**Protein profiles of four major cell types isolated from human liver [1-119 of 2878]**

Hepatocytes, liver sinusoidal endothelial cells, Kupffer cells and hepatic stellate cells were isolated from human liver and their proteomes measured by label-free mass spectrometry. Hepatocytes are the parenchymal cells that carry out most metabolic and secretory work. Sinusoidal endothelial cells line the liver capillaries, Kupffer cells are the resident macrophages, and stellate cells store vitamin A and produce extracellular matrix when activated.

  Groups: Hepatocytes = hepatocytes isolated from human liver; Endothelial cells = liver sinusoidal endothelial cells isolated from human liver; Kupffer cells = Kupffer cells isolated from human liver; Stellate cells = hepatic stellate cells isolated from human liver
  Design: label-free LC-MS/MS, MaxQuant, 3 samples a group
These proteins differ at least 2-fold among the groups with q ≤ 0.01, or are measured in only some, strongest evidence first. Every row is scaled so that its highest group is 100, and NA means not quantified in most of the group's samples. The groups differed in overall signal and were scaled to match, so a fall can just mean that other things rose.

  CPS1, Carbamoyl-phosphate synthase [ammonia], mitochondrial | Hepatocytes = 100, Endothelial cells = <1, Kupffer cells = 11, Stellate cells = <1
  ADH4, All-trans-retinol dehydrogenase [NAD(+)] ADH4 | Hepatocytes = 100, Endothelial cells = NA, Kupffer cells = 3, Stellate cells = <1
  ABAT, 4-aminobutyrate aminotransferase, mitochondrial | Hepatocytes = 100, Endothelial cells = <1, Kupffer cells = 6, Stellate cells = <1
  FABP1, Fatty acid-binding protein, liver | Hepatocytes = 100, Endothelial cells = NA, Kupffer cells = 7, Stellate cells = <1
  MPO, Myeloperoxidase | Hepatocytes = <1, Endothelial cells = NA, Kupffer cells = 100, Stellate cells = <1
  GSTA1, Glutathione S-transferase A1 | Hepatocytes = 100, Endothelial cells = NA, Kupffer cells = 3, Stellate cells = <1
  CYP2E1, Cytochrome P450 2E1 | Hepatocytes = 100, Endothelial cells = NA, Kupffer cells = 3, Stellate cells = <1
  ADH1B, All-trans-retinol dehydrogenase [NAD(+)] ADH1B | Hepatocytes = 100, Endothelial cells = <1, Kupffer cells = 4, Stellate cells = <1
  MAP1B, Microtubule-associated protein 1B | Hepatocytes = NA, Endothelial cells = 47, Kupffer cells = <1, Stellate cells = 100
  MAOB, Amine oxidase [flavin-containing] B | Hepatocytes = 100, Endothelial cells = <1, Kupffer cells = 8, Stellate cells = <1
  HP, Haptoglobin | Hepatocytes = 100, Endothelial cells = NA, Kupffer cells = 20, Stellate cells = <1
  AOX1, Aldehyde oxidase | Hepatocytes = 100, Endothelial cells = <1, Kupffer cells = 3, Stellate cells = <1
  ALDH5A1, Succinate-semialdehyde dehydrogenase, mitochondrial | Hepatocytes = 100, Endothelial cells = <1, Kupffer cells = 6, Stellate cells = <1
  ACSL1, Long-chain-fatty-acid--CoA ligase 1 | Hepatocytes = 100, Endothelial cells = <1, Kupffer cells = 8, Stellate cells = <1
  AGMAT, Guanidino acid hydrolase, mitochondrial | Hepatocytes = 100, Endothelial cells = NA, Kupffer cells = 7, Stellate cells = <1
  UGT2B4, UDP-glucuronosyltransferase 2B4 | Hepatocytes = 100, Endothelial cells = NA, Kupffer cells = 10, Stellate cells = <1
  S100A9, Protein S100-A9 | Hepatocytes = <1, Endothelial cells = <1, Kupffer cells = 100, Stellate cells = <1
  SLC27A5, Long-chain fatty acid transport protein 5 | Hepatocytes = 100, Endothelial cells = NA, Kupffer cells = 3, Stellate cells = <1
  AADAC, Arylacetamide deacetylase | Hepatocytes = 100, Endothelial cells = <1, Kupffer cells = 5, Stellate cells = <1
  RIDA, 2-iminobutanoate/2-iminopropanoate deaminase | Hepatocytes = 100, Endothelial cells = <1, Kupffer cells = 2, Stellate cells = <1
  HAO1, 2-Hydroxyacid oxidase 1 | Hepatocytes = 100, Endothelial cells = NA, Kupffer cells = 8, Stellate cells = <1
  IQGAP2, Ras GTPase-activating-like protein IQGAP2 | Hepatocytes = 100, Endothelial cells = <1, Kupffer cells = 33, Stellate cells = <1
  UGT2B7, UDP-glucuronosyltransferase 2B7 | Hepatocytes = 100, Endothelial cells = NA, Kupffer cells = 6, Stellate cells = <1
  COL1A1, Collagen alpha-1(I) chain | Hepatocytes = <1, Endothelial cells = 6, Kupffer cells = <1, Stellate cells = 100
  ACSM2B, Acyl-coenzyme A synthetase ACSM2B, mitochondrial | Hepatocytes = 100, Endothelial cells = NA, Kupffer cells = 5, Stellate cells = <1
  CYP4F3, Cytochrome P450 4F3 | Hepatocytes = 100, Endothelial cells = NA, Kupffer cells = 6, Stellate cells = <1
  ECHDC2, Enoyl-CoA hydratase domain-containing protein 2, mitochondrial | Hepatocytes = 100, Endothelial cells = NA, Kupffer cells = 4, Stellate cells = <1
  AGXT, Alanine--glyoxylate aminotransferase | Hepatocytes = 100, Endothelial cells = NA, Kupffer cells = 12, Stellate cells = <1
  ARG1, Arginase-1 | Hepatocytes = 100, Endothelial cells = <1, Kupffer cells = 5, Stellate cells = <1
  BDH1, D-beta-hydroxybutyrate dehydrogenase, mitochondrial | Hepatocytes = 100, Endothelial cells = NA, Kupffer cells = 7, Stellate cells = <1
  ORM1, Alpha-1-acid glycoprotein 1 | Hepatocytes = 100, Endothelial cells = NA, Kupffer cells = 8, Stellate cells = <1
  HSD17B6, 17-beta-hydroxysteroid dehydrogenase type 6 | Hepatocytes = 100, Endothelial cells = NA, Kupffer cells = 3, Stellate cells = <1
  AGL, Glycogen debranching enzyme | Hepatocytes = 100, Endothelial cells = <1, Kupffer cells = <1, Stellate cells = <1
  GLYAT, Glycine N-acyltransferase | Hepatocytes = 100, Endothelial cells = NA, Kupffer cells = 8, Stellate cells = <1
  SORD, Sorbitol dehydrogenase | Hepatocytes = 100, Endothelial cells = <1, Kupffer cells = 2, Stellate cells = <1
  PCK2, Phosphoenolpyruvate carboxykinase [GTP], mitochondrial | Hepatocytes = 100, Endothelial cells = <1, Kupffer cells = 6, Stellate cells = 2
  OTC, Ornithine transcarbamylase, mitochondrial | Hepatocytes = 100, Endothelial cells = NA, Kupffer cells = 6, Stellate cells = <1
  C3, Complement C3 | Hepatocytes = 100, Endothelial cells = <1, Kupffer cells = 18, Stellate cells = 3
  CES2, Cocaine esterase | Hepatocytes = 100, Endothelial cells = <1, Kupffer cells = 14, Stellate cells = 1
  SLC27A2, Long-chain fatty acid transport protein 2 | Hepatocytes = 100, Endothelial cells = NA, Kupffer cells = 5, Stellate cells = <1
  ACADSB, Short/branched chain specific acyl-CoA dehydrogenase, mitochondrial | Hepatocytes = 100, Endothelial cells = <1, Kupffer cells = 10, Stellate cells = <1
  MTARC2, Mitochondrial amidoxime reducing component 2 | Hepatocytes = 100, Endothelial cells = <1, Kupffer cells = 8, Stellate cells = <1
  ACOX2, Peroxisomal acyl-coenzyme A oxidase 2 | Hepatocytes = 100, Endothelial cells = <1, Kupffer cells = 11, Stellate cells = 2
  ENTPD5, Nucleoside diphosphate phosphatase ENTPD5 | Hepatocytes = 100, Endothelial cells = <1, Kupffer cells = 9, Stellate cells = <1
  UGT2B15, UDP-glucuronosyltransferase 2B15 | Hepatocytes = 100, Endothelial cells = NA, Kupffer cells = 3, Stellate cells = <1
  EHHADH, Peroxisomal bifunctional enzyme | Hepatocytes = 100, Endothelial cells = <1, Kupffer cells = 11, Stellate cells = <1
  FMO3, Flavin-containing monooxygenase 3 | Hepatocytes = 100, Endothelial cells = NA, Kupffer cells = 4, Stellate cells = <1
  EPHX2, Bifunctional epoxide hydrolase 2 | Hepatocytes = 100, Endothelial cells = NA, Kupffer cells = 1, Stellate cells = <1
  DHTKD1, 2-oxoadipate dehydrogenase complex component E1 | Hepatocytes = 100, Endothelial cells = <1, Kupffer cells = 7, Stellate cells = 2
  DCXR, L-xylulose reductase | Hepatocytes = 100, Endothelial cells = <1, Kupffer cells = 7, Stellate cells = <1
  ALDH6A1, Methylmalonate-semialdehyde/malonate-semialdehyde dehydrogenase [acylating], mitochondrial | Hepatocytes = 100, Endothelial cells = <1, Kupffer cells = 10, Stellate cells = <1
  ACSL5, Long-chain-fatty-acid--CoA ligase 5 | Hepatocytes = 100, Endothelial cells = <1, Kupffer cells = 5, Stellate cells = <1
  REEP6, Receptor expression-enhancing protein 6 | Hepatocytes = 100, Endothelial cells = <1, Kupffer cells = 2, Stellate cells = <1
  ACY1, Aminoacylase-1 | Hepatocytes = 100, Endothelial cells = <1, Kupffer cells = 1, Stellate cells = <1
  ALDH1L1, Cytosolic 10-formyltetrahydrofolate dehydrogenase | Hepatocytes = 100, Endothelial cells = <1, Kupffer cells = 2, Stellate cells = 2
  FLNA, Filamin-A | Hepatocytes = <1, Endothelial cells = 28, Kupffer cells = 23, Stellate cells = 100
  HDHD3, Haloacid dehalogenase-like hydrolase domain-containing protein 3 | Hepatocytes = 100, Endothelial cells = <1, Kupffer cells = 1, Stellate cells = 3
  LTF, Lactotransferrin | Hepatocytes = <1, Endothelial cells = <1, Kupffer cells = 100, Stellate cells = 1
  PECR, Peroxisomal trans-2-enoyl-CoA reductase | Hepatocytes = 100, Endothelial cells = NA, Kupffer cells = 11, Stellate cells = <1
  GLDC, Glycine dehydrogenase (decarboxylating), mitochondrial | Hepatocytes = 100, Endothelial cells = NA, Kupffer cells = 2, Stellate cells = <1
  NADK2, NAD kinase 2, mitochondrial | Hepatocytes = 100, Endothelial cells = <1, Kupffer cells = 5, Stellate cells = 2
  HSD17B8, (3R)-3-hydroxyacyl-CoA dehydrogenase | Hepatocytes = 100, Endothelial cells = <1, Kupffer cells = 7, Stellate cells = <1
  ALDH4A1, Delta-1-pyrroline-5-carboxylate dehydrogenase, mitochondrial | Hepatocytes = 100, Endothelial cells = <1, Kupffer cells = 13, Stellate cells = 2
  TUBB6, Tubulin beta-6 chain | Hepatocytes = <1, Endothelial cells = 95, Kupffer cells = 4, Stellate cells = 100
  ALB, Albumin | Hepatocytes = 100, Endothelial cells = NA, Kupffer cells = 26, Stellate cells = <1
  IGFBP7, Insulin-like growth factor-binding protein 7 | Hepatocytes = <1, Endothelial cells = 13, Kupffer cells = 2, Stellate cells = 100
  PKM, Pyruvate kinase PKM | Hepatocytes = <1, Endothelial cells = 64, Kupffer cells = 56, Stellate cells = 100
  ACAA2, 3-ketoacyl-CoA thiolase, mitochondrial | Hepatocytes = 100, Endothelial cells = <1, Kupffer cells = 11, Stellate cells = 2
  STBD1, Starch-binding domain-containing protein 1 | Hepatocytes = 100, Endothelial cells = <1, Kupffer cells = <1, Stellate cells = 2
  ACADS, Short-chain specific acyl-CoA dehydrogenase, mitochondrial | Hepatocytes = 100, Endothelial cells = <1, Kupffer cells = 15, Stellate cells = <1
  SHMT1, Serine hydroxymethyltransferase, cytosolic | Hepatocytes = 100, Endothelial cells = <1, Kupffer cells = 4, Stellate cells = NA
  CBR4, 3-oxoacyl-[acyl-carrier-protein] reductase | Hepatocytes = 100, Endothelial cells = <1, Kupffer cells = 13, Stellate cells = NA
  TPM4, Tropomyosin alpha-4 chain | Hepatocytes = <1, Endothelial cells = 29, Kupffer cells = 13, Stellate cells = 100
  ALDH2, Aldehyde dehydrogenase, mitochondrial | Hepatocytes = 100, Endothelial cells = <1, Kupffer cells = 16, Stellate cells = 1
  PFKP, ATP-dependent 6-phosphofructokinase, platelet type | Hepatocytes = <1, Endothelial cells = 100, Kupffer cells = 4, Stellate cells = 78
  SLC25A24, Mitochondrial adenyl nucleotide antiporter SLC25A24 | Hepatocytes = <1, Endothelial cells = 27, Kupffer cells = 100, Stellate cells = 33
  SARDH, Sarcosine dehydrogenase, mitochondrial | Hepatocytes = 100, Endothelial cells = NA, Kupffer cells = 5, Stellate cells = <1
  SPTBN2, Spectrin beta chain, non-erythrocytic 2 | Hepatocytes = 100, Endothelial cells = <1, Kupffer cells = 2, Stellate cells = <1
  RBP4, Retinol-binding protein 4 | Hepatocytes = 100, Endothelial cells = NA, Kupffer cells = 3, Stellate cells = <1
  MXRA7, Matrix-remodeling-associated protein 7 | Hepatocytes = <1, Endothelial cells = 23, Kupffer cells = 2, Stellate cells = 100
  THNSL1, Threonine synthase-like 1 | Hepatocytes = 100, Endothelial cells = <1, Kupffer cells = 17, Stellate cells = <1
  FGG, Fibrinogen gamma chain | Hepatocytes = 100, Endothelial cells = <1, Kupffer cells = 16, Stellate cells = <1
  CD44, CD44 antigen | Hepatocytes = <1, Endothelial cells = 19, Kupffer cells = 23, Stellate cells = 100
  ACSM2A, Acyl-coenzyme A synthetase ACSM2A, mitochondrial | Hepatocytes = 100, Endothelial cells = NA, Kupffer cells = 4, Stellate cells = <1
  BAAT, Bile acid-CoA:amino acid N-acyltransferase | Hepatocytes = 100, Endothelial cells = NA, Kupffer cells = 12, Stellate cells = <1
  PHKA2, Phosphorylase b kinase regulatory subunit alpha, liver isoform | Hepatocytes = 100, Endothelial cells = <1, Kupffer cells = 12, Stellate cells = <1
  ECHDC3, Enoyl-CoA hydratase domain-containing protein 3, mitochondrial | Hepatocytes = 100, Endothelial cells = NA, Kupffer cells = 11, Stellate cells = <1
  HLA-DRB1, HLA class II histocompatibility antigen, DRB1 beta chain | Hepatocytes = <1, Endothelial cells = <1, Kupffer cells = 100, Stellate cells = 1
  BCKDHA, 2-oxoisovalerate dehydrogenase subunit alpha, mitochondrial | Hepatocytes = 100, Endothelial cells = <1, Kupffer cells = 11, Stellate cells = 3
  ALOX5AP, Arachidonate 5-lipoxygenase-activating protein | Hepatocytes = NA, Endothelial cells = NA, Kupffer cells = 100, Stellate cells = <1
  NAPRT, Nicotinate phosphoribosyltransferase | Hepatocytes = 100, Endothelial cells = 4, Kupffer cells = 14, Stellate cells = <1
  GATM, Glycine amidinotransferase, mitochondrial | Hepatocytes = 100, Endothelial cells = NA, Kupffer cells = 6, Stellate cells = <1
  L2HGDH, L-2-hydroxyglutarate dehydrogenase, mitochondrial | Hepatocytes = 100, Endothelial cells = <1, Kupffer cells = 10, Stellate cells = 1
  AASS, Alpha-aminoadipic semialdehyde synthase, mitochondrial | Hepatocytes = 100, Endothelial cells = <1, Kupffer cells = 7, Stellate cells = 1
  SERPINA1, Alpha-1-antitrypsin | Hepatocytes = 100, Endothelial cells = NA, Kupffer cells = 29, Stellate cells = <1
  MLYCD, Malonyl-CoA decarboxylase, mitochondrial | Hepatocytes = 100, Endothelial cells = <1, Kupffer cells = 13, Stellate cells = 3
  TMT1A, Thiol S-methyltransferase TMT1A | Hepatocytes = 100, Endothelial cells = 2, Kupffer cells = 15, Stellate cells = <1
  TAGLN, Transgelin | Hepatocytes = NA, Endothelial cells = 3, Kupffer cells = <1, Stellate cells = 100
  PTPN6, Tyrosine-protein phosphatase non-receptor type 6 | Hepatocytes = 4, Endothelial cells = <1, Kupffer cells = 100, Stellate cells = NA
  APOB, Apolipoprotein B-100 | Hepatocytes = 100, Endothelial cells = <1, Kupffer cells = 9, Stellate cells = 11
  ADHFE1, Hydroxyacid-oxoacid transhydrogenase, mitochondrial | Hepatocytes = 100, Endothelial cells = NA, Kupffer cells = 1, Stellate cells = <1
  APOD, Apolipoprotein D | Hepatocytes = 100, Endothelial cells = <1, Kupffer cells = 34, Stellate cells = NA
  SLC37A4, Glucose-6-phosphate exchanger SLC37A4 | Hepatocytes = 100, Endothelial cells = <1, Kupffer cells = 15, Stellate cells = <1
  SERPING1, Plasma protease C1 inhibitor | Hepatocytes = 100, Endothelial cells = <1, Kupffer cells = 16, Stellate cells = <1
  ETFDH, Electron transfer flavoprotein-ubiquinone oxidoreductase, mitochondrial | Hepatocytes = 100, Endothelial cells = <1, Kupffer cells = 17, Stellate cells = 1
  C4A, Complement C4-A | Hepatocytes = 100, Endothelial cells = NA, Kupffer cells = 9, Stellate cells = <1
  HADH, Hydroxyacyl-coenzyme A dehydrogenase, mitochondrial | Hepatocytes = 100, Endothelial cells = 1, Kupffer cells = 19, Stellate cells = 4
  SLC3A2, Amino acid transporter heavy chain SLC3A2 | Hepatocytes = 1, Endothelial cells = 32, Kupffer cells = 100, Stellate cells = 89
  AMACR, Alpha-methylacyl-CoA racemase | Hepatocytes = 100, Endothelial cells = <1, Kupffer cells = 4, Stellate cells = 2
  SLC25A20, Mitochondrial carnitine/acylcarnitine carrier protein | Hepatocytes = 100, Endothelial cells = <1, Kupffer cells = 14, Stellate cells = 3
  HSD11B1, 11-beta-hydroxysteroid dehydrogenase 1 | Hepatocytes = 100, Endothelial cells = <1, Kupffer cells = 4, Stellate cells = NA
  PYCR1, Pyrroline-5-carboxylate reductase 1, mitochondrial | Hepatocytes = 2, Endothelial cells = 39, Kupffer cells = <1, Stellate cells = 100
  MARCKS, Myristoylated alanine-rich C-kinase substrate | Hepatocytes = 1, Endothelial cells = 96, Kupffer cells = 86, Stellate cells = 100
  CAT, Catalase | Hepatocytes = 100, Endothelial cells = 2, Kupffer cells = 18, Stellate cells = 2
  FERMT3, Fermitin family homolog 3 | Hepatocytes = <1, Endothelial cells = 100, Kupffer cells = 96, Stellate cells = 13
  BCKDHB, 2-oxoisovalerate dehydrogenase subunit beta, mitochondrial | Hepatocytes = 100, Endothelial cells = 1, Kupffer cells = 5, Stellate cells = 3
  DOCK8, Dedicator of cytokinesis protein 8 | Hepatocytes = <1, Endothelial cells = <1, Kupffer cells = 100, Stellate cells = 2
  EPHX1, Epoxide hydrolase 1 | Hepatocytes = 100, Endothelial cells = <1, Kupffer cells = 4, Stellate cells = 3
  PLOD2, Procollagen-lysine,2-oxoglutarate 5-dioxygenase 2 | Hepatocytes = <1, Endothelial cells = 15, Kupffer cells = NA, Stellate cells = 100

Proteins peaking in hepatocytes are dominated by liver metabolism: the urea-cycle enzymes CPS1 and ARG1, drug- and xenobiotic-handling enzymes such as CYP2E1, UGT2B4, UGT2B7 and GSTA1, peroxisomal HAO1 and AGXT, and the secreted plasma proteins haptoglobin and ORM1. Collagen I peaks in stellate cells, consistent with their matrix-producing role, and the microtubule-associated protein MAP1B also peaks there. Myeloperoxidase and S100A9 peak in Kupffer cells, but both are also abundant in neutrophils and monocytes, so the Kupffer cell preparation may include blood-derived myeloid cells.